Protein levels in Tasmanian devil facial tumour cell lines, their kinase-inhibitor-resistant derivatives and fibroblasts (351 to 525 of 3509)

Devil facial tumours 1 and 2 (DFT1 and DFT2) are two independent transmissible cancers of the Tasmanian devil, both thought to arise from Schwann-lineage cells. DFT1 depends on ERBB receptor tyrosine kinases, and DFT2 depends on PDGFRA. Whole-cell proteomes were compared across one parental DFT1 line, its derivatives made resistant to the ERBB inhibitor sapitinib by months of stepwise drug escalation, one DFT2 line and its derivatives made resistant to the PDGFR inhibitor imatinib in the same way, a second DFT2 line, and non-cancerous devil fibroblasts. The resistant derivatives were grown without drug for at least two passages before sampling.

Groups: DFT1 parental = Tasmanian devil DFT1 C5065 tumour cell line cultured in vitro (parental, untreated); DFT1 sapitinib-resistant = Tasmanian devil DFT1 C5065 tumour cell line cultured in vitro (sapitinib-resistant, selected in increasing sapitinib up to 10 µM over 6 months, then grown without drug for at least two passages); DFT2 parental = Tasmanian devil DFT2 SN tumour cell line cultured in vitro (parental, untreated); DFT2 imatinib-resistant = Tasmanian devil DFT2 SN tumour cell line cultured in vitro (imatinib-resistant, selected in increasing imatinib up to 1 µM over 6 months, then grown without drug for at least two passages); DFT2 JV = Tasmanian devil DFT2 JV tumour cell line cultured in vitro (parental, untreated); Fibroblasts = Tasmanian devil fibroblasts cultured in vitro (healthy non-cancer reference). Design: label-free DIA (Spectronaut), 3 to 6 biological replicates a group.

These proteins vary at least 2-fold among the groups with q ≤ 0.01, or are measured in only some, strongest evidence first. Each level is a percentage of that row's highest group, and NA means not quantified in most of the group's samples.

| Symbol | Name | DFT1 parental | DFT1 sapitinib-resistant | DFT2 parental | DFT2 imatinib-resistant | DFT2 JV | Fibroblasts |
| --- | --- | --- | --- | --- | --- | --- | --- |
| ADPRH | ADP-ribosylarginine hydrolase | 25 | 28 | 14 | 11 | 18 | 100 |
| CRLF3 | Fibronectin type-III domain-containing protein | 27 | 24 | 69 | 100 | 61 | 23 |
| GLA | Alpha-galactosidase | 100 | 87 | 20 | 18 | 29 | 46 |
| SYNE3 | Spectrin repeat containing nuclear envelope family member 3 | 100 | 64 | 22 | 17 | 25 | 23 |
| P3H4 | Prolyl 3-hydroxylase family member 4 (inactive) | 16 | 16 | 48 | 48 | 68 | 100 |
| ARSB | Arylsulfatase B | 100 | 93 | 27 | 17 | 52 | 62 |
| AXL | receptor protein-tyrosine kinase | 16 | 17 | 88 | 88 | 87 | 100 |
| DAG1 | Dystroglycan 1 | 77 | 71 | 96 | 90 | 100 | 9 |
| PARVA | Parvin alpha | 17 | 18 | 35 | 23 | 35 | 100 |
| LOC100913235 | 2-iminobutanoate/2-iminopropanoate deaminase | 100 | 80 | 37 | 59 | 39 | 11 |
| CTH | Cystathionine gamma-lyase | 82 | 85 | 54 | 89 | 100 | 9 |
| EOGT | EGF domain specific O-linked N-acetylglucosamine transferase | NA | NA | 7 | 7 | 10 | 100 |
| NFKB2 | Nuclear factor kappa B subunit 2 | 87 | 88 | 22 | 24 | 19 | 100 |
| LOC100930365 | Protoheme IX farnesyltransferase, mitochondrial | 94 | 100 | 23 | 25 | 28 | 18 |
| MPP7 | MAGUK p55 subfamily member 7 | 20 | 14 | 71 | 95 | 100 | 20 |
| G3W0E4 | Acyl-CoA dehydrogenase/oxidase C-terminal domain-containing protein | 100 | 96 | 31 | 30 | 38 | 25 |
| G6PD | Glucose-6-phosphate 1-dehydrogenase | 19 | 21 | 56 | 46 | 49 | 100 |
| MPC1 | Mitochondrial pyruvate carrier | 100 | 74 | 14 | 15 | 15 | 52 |
| GRAMD2B | GRAM domain containing 2B | 14 | 18 | 100 | 93 | 73 | 17 |
| RAB1B | RAB1B, member RAS oncogene family | 76 | 88 | 29 | 20 | 33 | 100 |
| TCIRG1 | V-type proton ATPase subunit a | 24 | 58 | 27 | 11 | 30 | 100 |
| CDH19 | Cadherin domain-containing protein | 9 | 13 | 100 | 56 | 63 | NA |
| LOC100931911 | Death domain-containing protein | NA | NA | 6 | NA | 11 | 100 |
| NOTCH2 | Notch receptor 2 | 17 | 11 | 14 | 15 | 17 | 100 |
| NDUFA12 | NADH dehydrogenase [ubiquinone] 1 alpha subcomplex subunit 12 | 17 | 20 | 100 | 85 | 73 | 70 |
| PRDX6 | Peroxiredoxin-6 | 21 | 18 | 33 | 37 | 35 | 100 |
| A0A7N4PA22 | Myosin motor domain-containing protein | 20 | 19 | 22 | 25 | 26 | 100 |
| HOOK1 | Hook microtubule tethering protein 1 | 28 | 100 | 8 | 8 | 7 | 17 |
| FYN | Tyrosine-protein kinase | 20 | 17 | 50 | 100 | 43 | 38 |
| A0A7N4NTV6 | Ankyrin repeat domain 54 | 100 | 69 | 12 | 15 | 16 | 9 |
| CLCC1 | Chloride channel CLIC-like protein 1 | 97 | 100 | 39 | 54 | 42 | 23 |
| SDHA | Succinate dehydrogenase [ubiquinone] flavoprotein subunit, mitochondrial | 93 | 100 | 55 | 49 | 60 | 23 |
| RBM24 | RNA binding motif protein 24 | 57 | 100 | 19 | 18 | 23 | 25 |
| TPP1 | Tripeptidyl-peptidase 1 | 100 | 72 | 19 | 25 | 28 | 22 |
| NDRG4 | NDRG family member 4 | 11 | 16 | 100 | 100 | 38 | 26 |
| SH3PXD2B | SH3 and PX domains 2B | 24 | 20 | 100 | 94 | 90 | 33 |
| IDS | Sulfatase N-terminal domain-containing protein | 94 | 100 | 14 | 17 | 16 | 15 |
| ZFP36L1 | mRNA decay activator protein ZFP36 | 12 | 11 | 17 | 17 | 19 | 100 |
| IQGAP1 | IQ motif containing GTPase activating protein 1 | 47 | 49 | 25 | 23 | 22 | 100 |
| EGFLAM | EGF like, fibronectin type III and laminin G domains | 17 | 18 | 24 | 100 | 31 | 30 |
| SDHAF2 | Succinate dehydrogenase assembly factor 2, mitochondrial | 97 | 100 | 15 | 13 | 25 | 26 |
| EHD4 | EH domain containing 4 | 19 | 18 | 73 | 58 | 62 | 100 |
| MRC2 | Mannose receptor C type 2 | 2 | 4 | NA | 6 | 7 | 100 |
| G3VPU0 | MAGE domain-containing protein | 100 | 91 | 42 | 37 | 43 | 16 |
| WLS | Wnt ligand secretion mediator | 14 | 10 | 19 | 22 | 30 | 100 |
| UFC1 | Ubiquitin-fold modifier-conjugating enzyme 1 | 12 | 12 | 13 | 14 | 17 | 100 |
| GOLGA4 | Golgin A4 | 100 | 96 | 30 | 26 | 33 | 31 |
| FBN1 | Fibrillin 1 | 6 | 11 | 25 | 21 | 23 | 100 |
| TACC2 | Transforming acidic coiled-coil-containing protein C-terminal domain-containing protein | 24 | 20 | 100 | 96 | 99 | 34 |
| A0A7N4P8I4 | Glutamine amidotransferase type-2 domain-containing protein | 15 | 14 | 23 | 52 | 38 | 100 |
| RRAS | RAS related | 20 | 15 | 42 | 24 | 39 | 100 |
| UCHL1 | Ubiquitin carboxyl-terminal hydrolase | 87 | 100 | 27 | 10 | 21 | 48 |
| ARVCF | ARVCF delta catenin family member | 44 | 48 | 100 | 88 | 90 | 18 |
| CNRIP1 | CB1 cannabinoid receptor-interacting protein 1 | 38 | 50 | 7 | 36 | 40 | 100 |
| RAB33A | RAB33A, member RAS oncogene family | 63 | 100 | 20 | 14 | 26 | 38 |
| SLC25A17 | Solute carrier family 25 member 17 | 77 | 100 | 25 | 21 | 29 | 38 |
| CORO2B | Coronin | 68 | 44 | 83 | 100 | 81 | 14 |
| CCS | Superoxide dismutase copper chaperone | 52 | 64 | 26 | 16 | 27 | 100 |
| MMP2 | Matrix metallopeptidase 2 | 19 | 20 | 37 | 47 | 41 | 100 |
| NDUFS6 | NADH:ubiquinone oxidoreductase subunit S6 | 20 | 25 | 100 | 96 | 80 | 55 |
| CDK14 | Cyclin dependent kinase 14 | 10 | 16 | 100 | 76 | 96 | 54 |
| TPT1 | TCTP domain-containing protein | 23 | 25 | 82 | 80 | 68 | 100 |
| RMDN3 | Regulator of microtubule dynamics 3 | 86 | 100 | 33 | 30 | 35 | 27 |
| RUNX1 | Runt-related transcription factor | 17 | 23 | 20 | 5 | 16 | 100 |
| PPP3CA | Serine/threonine-protein phosphatase | 52 | 45 | 23 | 17 | 26 | 100 |
| A0A7N4PY32 | Slingshot protein phosphatase 3 | 15 | 14 | 30 | 15 | 28 | 100 |
| ATAD1 | ATPase family AAA domain containing 1 | 100 | 89 | 23 | 4 | 9 | 60 |
| GSTO1 | Glutathione S-transferase omega | 52 | 61 | 21 | 21 | 17 | 100 |
| ROBO1 | Roundabout guidance receptor 1 | 15 | 18 | 100 | 83 | 97 | 40 |
| CD276 | Ig-like domain-containing protein | 19 | 16 | 96 | 53 | 100 | 57 |
| LOC100916907 | von Willebrand factor A domain containing 5A | 93 | 100 | 21 | 19 | 29 | 97 |
| PPIF | Peptidyl-prolyl cis-trans isomerase | 88 | 100 | 35 | 40 | 31 | 25 |
| PEX11B | Peroxisomal biogenesis factor 11 beta | 100 | 86 | 27 | 31 | 26 | 39 |
| IGSF8 | Immunoglobulin superfamily member 8 | 100 | 59 | 14 | 14 | 14 | 18 |
| LOC116422035 | Platelet-derived growth factor (PDGF) family profile domain-containing protein | 8 | 5 | 32 | 40 | 100 | 45 |
| CBARP | CACN subunit beta associated regulatory protein | 98 | 100 | NA | NA | 11 | NA |
| LOC100925560 | 5'-nucleotidase domain containing 2 | 100 | 60 | 31 | 24 | 36 | 18 |
| ATAD3A | ATPase family AAA domain containing 3A | 100 | 98 | 66 | 79 | 66 | 24 |
| UCKL1 | Uridine-cytidine kinase | 25 | 24 | 64 | 82 | 79 | 100 |
| ARAP1 | ArfGAP with RhoGAP domain, ankyrin repeat and PH domain 1 | 32 | 40 | 100 | 95 | 86 | 24 |
| ADAMTS2 | ADAM metallopeptidase with thrombospondin type 1 motif 2 | 2 | NA | 3 | 19 | NA | 100 |
| MMP15 | Matrix metallopeptidase 15 | 22 | 18 | 88 | 68 | 100 | 82 |
| ENAH | ENAH actin regulator | 70 | 100 | 27 | 33 | 30 | 96 |
| GPSM1 | G protein signaling modulator 1 | 88 | 100 | 88 | 63 | 86 | 22 |
| RNASET2 | Ribonuclease T2 | 17 | 18 | 22 | 21 | 35 | 100 |
| GALNT7 | Polypeptide N-acetylgalactosaminyltransferase | 54 | 57 | 23 | 14 | 39 | 100 |
| GHITM | Growth hormone inducible transmembrane protein | 90 | 100 | 15 | 14 | 26 | 32 |
| PLP1 | Proteolipid protein 1 | 100 | 55 | 34 | 30 | 19 | 6 |
| PITHD1 | PITH domain containing 1 | 93 | 100 | 51 | 64 | 53 | 19 |
| ANK3 | Ankyrin 3 | 75 | 69 | 100 | 75 | 53 | 17 |
| FAM114A1 | Family with sequence similarity 114 member A1 | 68 | 75 | 29 | 18 | 31 | 100 |
| LOC100928456 | GB1/RHD3-type G domain-containing protein | 23 | 26 | 100 | 88 | 87 | 19 |
| DPP3 | Dipeptidyl peptidase 3 | 64 | 67 | 35 | 23 | 26 | 100 |
| NLN | Neurolysin | 50 | 36 | 100 | 86 | 80 | 26 |
| ISCA1 | FeS cluster biogenesis domain-containing protein | 75 | 100 | 39 | 39 | 39 | 19 |
| VAMP5 | Vesicle associated membrane protein 5 | 23 | 12 | 100 | 80 | 59 | NA |
| GUSB | Beta-glucuronidase | 17 | 26 | 61 | 34 | 65 | 100 |
| LOC100920521 | Cytochrome P450 family 7 subfamily B member 1 | 29 | 36 | 4 | NA | NA | 100 |
| BAG3 | BAG cochaperone 3 | 23 | 21 | 16 | 17 | 21 | 100 |
| HSPA2 | Heat shock protein family A (Hsp70) member 2 | 83 | 85 | 100 | 99 | 79 | 25 |
| METTL15 | Methyltransferase like 15 | 50 | 100 | 16 | 17 | 14 | NA |
| ATP2A2 | Calcium-transporting ATPase | 89 | 100 | 30 | 36 | 39 | 60 |
| SDHAF4 | Succinate dehydrogenase assembly factor 4, mitochondrial | 100 | 76 | 16 | 16 | 34 | 10 |
| LOC100925942 | Serpin domain-containing protein | 20 | 20 | 100 | 66 | 79 | 59 |
| THBS2 | Thrombospondin 2 | 8 | 11 | 83 | 100 | 71 | 51 |
| POGLUT2 | Protein O-glucosyltransferase 2 | 26 | 26 | 74 | 80 | 71 | 100 |
| REEP5 | Receptor expression-enhancing protein | 35 | 38 | 27 | 14 | 34 | 100 |
| ERLEC1 | Endoplasmic reticulum lectin | 32 | 32 | 27 | 24 | 28 | 100 |
| NAALADL2 | N-acetylated alpha-linked acidic dipeptidase like 2 | 15 | 18 | 42 | 21 | 39 | 100 |
| SEPTIN10 | Septin | 93 | 85 | 100 | 54 | 91 | 16 |
| CHSY1 | Hexosyltransferase | 33 | 38 | 22 | 26 | 23 | 100 |
| CCND1 | Cyclin D1 | 23 | 24 | 100 | 78 | 94 | 30 |
| PAQR4 | Progestin and adipoQ receptor family member 4 | 63 | 51 | 100 | 51 | 76 | 14 |
| RAB30 | RAB30, member RAS oncogene family | 12 | 20 | 61 | 100 | 73 | 47 |
| PCOLCE2 | Procollagen C-endopeptidase enhancer 2 | 6 | 4 | NA | 7 | NA | 100 |
| TAPBP | TAP binding protein | 8 | 6 | NA | NA | NA | 100 |
| MYO1E | Myosin IE | 16 | 18 | 50 | 37 | 56 | 100 |
| COTL1 | Coactosin like F-actin binding protein 1 | 17 | 25 | 100 | 78 | 78 | 80 |
| SRM | Spermidine synthase | 100 | 57 | 27 | 29 | 23 | 19 |
| UBL3 | Ubiquitin-like protein | 100 | 87 | 30 | 65 | 33 | 16 |
| GPD2 | Glycerol-3-phosphate dehydrogenase | 100 | 81 | 44 | 24 | 72 | 17 |
| NUBP2 | Cytosolic Fe-S cluster assembly factor NUBP2 | 25 | 26 | 74 | 100 | 69 | 64 |
| AK1 | Adenylate kinase 1 | 100 | 58 | 20 | 18 | 24 | 55 |
| ZZEF1 | Zinc finger ZZ-type and EF-hand domain containing 1 | 17 | 19 | 43 | 40 | 38 | 100 |
| CDSN | Corneodesmosin | 95 | 100 | NA | 8 | NA | NA |
| IARS2 | isoleucine--tRNA ligase | 49 | 44 | 25 | 30 | 27 | 100 |
| GLTP | Glycolipid transfer protein | 68 | 77 | 74 | 49 | 100 | 10 |
| FOXRED2 | FAD dependent oxidoreductase domain containing 2 | 75 | 95 | 63 | 61 | 100 | 19 |
| NAGLU | N-acetyl-alpha-glucosaminidase | 100 | 87 | 32 | 17 | 40 | 58 |
| TUBB2A | Tubulin beta chain | 16 | 18 | 74 | 53 | 59 | 100 |
| TCF12 | BHLH domain-containing protein | NA | 9 | 20 | 22 | 44 | 100 |
| LOC100925961 | Cytochrome P450 family 2 subfamily F member 1 | 3 | 2 | NA | 8 | NA | 100 |
| ARHGEF9 | Rho guanine nucleotide exchange factor 9 | 95 | 100 | 27 | 18 | 26 | 31 |
| MYOF | Myoferlin | 20 | 22 | 49 | 26 | 59 | 100 |
| GPT2 | alanine transaminase | 99 | 100 | 54 | 42 | 75 | 17 |
| TM7SF3 | Transmembrane 7 superfamily member 3 | 84 | 91 | 68 | 100 | 60 | 19 |
| ANTXRL | Anthrax toxin receptor | 19 | 20 | 71 | 100 | 76 | 42 |
| CCNL2 | Cyclin L2 | 100 | 89 | 95 | 80 | 55 | 14 |
| ESRRA | Estrogen related receptor alpha | 100 | 99 | 24 | 18 | 38 | 60 |
| HMOX1 | Heme oxygenase | 9 | 8 | 29 | 31 | 100 | 28 |
| ANO5 | Anoctamin | 33 | 30 | 20 | 17 | 28 | 100 |
| POSTN | Periostin | NA | 4 | 6 | 6 | 25 | 100 |
| SRGAP2 | SLIT-ROBO Rho GTPase activating protein 2 | 12 | 14 | 51 | 56 | 63 | 100 |
| SURF1 | SURF1-like protein | 97 | 100 | 35 | 27 | 39 | 33 |
| CLIP2 | CAP-Gly domain containing linker protein 2 | 46 | 56 | 99 | 87 | 100 | 26 |
| CPD | Carboxypeptidase D | 77 | 98 | 54 | 100 | 72 | 19 |
| SLC9A6 | Sodium/hydrogen exchanger | 100 | 95 | 27 | 31 | 24 | 43 |
| CTHRC1 | Collagen triple helix repeat containing 1 | 27 | 21 | 13 | 22 | 13 | 100 |
| ACSL4 | AMP-dependent synthetase/ligase domain-containing protein | 57 | 100 | 35 | 19 | 25 | 91 |
| DCP1B | 5'-(N(7)-methylguanosine 5'-triphospho)-[mRNA] hydrolase | 100 | 92 | 37 | 43 | 43 | 21 |
| RUNX2 | Runt-related transcription factor | 20 | 18 | 72 | 52 | 57 | 100 |
| SPPL2A | Signal peptide peptidase like 2A | 24 | 36 | 92 | 91 | 100 | 100 |
| TUT4 | RNA uridylyltransferase | 30 | 25 | 25 | 25 | 31 | 100 |
| IGHMBP2 | Immunoglobulin mu DNA binding protein 2 | 19 | 23 | 29 | 28 | 25 | 100 |
| ABHD10 | Abhydrolase domain containing 10, depalmitoylase | 100 | 98 | 31 | 27 | 27 | 61 |
| B4GAT1 | Beta-1,4-glucuronyltransferase 1 | 24 | 24 | 22 | 15 | 22 | 100 |
| ARG2 | Arginase | 100 | 96 | 17 | 16 | 31 | 23 |
| UAP1 | UDP-N-acetylglucosamine pyrophosphorylase 1 | 23 | 27 | 33 | 32 | 45 | 100 |
| COL4A2 | Collagen type IV alpha 2 chain | 52 | 34 | 100 | 94 | 96 | 13 |
| CTBS | Chitobiase | 96 | 100 | 20 | 16 | 40 | 13 |
| ETFA | Electron transfer flavoprotein subunit alpha | 98 | 100 | 31 | 31 | 33 | 48 |
| ACAD8 | Acyl-CoA dehydrogenase family member 8 | 22 | 27 | 80 | 58 | 66 | 100 |
| HIGD1A | HIG1 domain-containing protein | 80 | 100 | 17 | 18 | 22 | 13 |
| TPM1 | Tropomyosin 1 | 32 | 24 | 21 | 16 | 20 | 100 |
| LCLAT1 | Phospholipid/glycerol acyltransferase domain-containing protein | 19 | 25 | 23 | 21 | 21 | 100 |
| MICU2 | Mitochondrial calcium uptake 2 | 18 | 26 | 76 | 51 | 100 | 77 |
| MRPS11 | Mitochondrial ribosomal protein S11 | 89 | 100 | 49 | 48 | 39 | 26 |
| YIPF5 | Yip1 domain family member 5 | 25 | 25 | 21 | 24 | 26 | 100 |
| CAPN2 | Calpain 2 | 25 | 28 | 93 | 73 | 65 | 100 |
| RNH1 | Ribonuclease inhibitor | 21 | 23 | 35 | 23 | 26 | 100 |
| OGDHL | oxoglutarate dehydrogenase (succinyl-transferring) | 91 | 100 | 25 | 53 | 28 | 28 |
| THNSL1 | Threonine synthase like 1 | 84 | 100 | 16 | 42 | 24 | 41 |
| NUDT16L1 | Nudix hydrolase 16 like 1 | 79 | 100 | 50 | 39 | 66 | 18 |
| SNX32 | Sorting nexin 32 | 9 | 13 | 18 | 10 | 33 | 100 |
| CHCHD2 | CHCH domain-containing protein | 99 | 100 | 20 | 20 | 21 | 26 |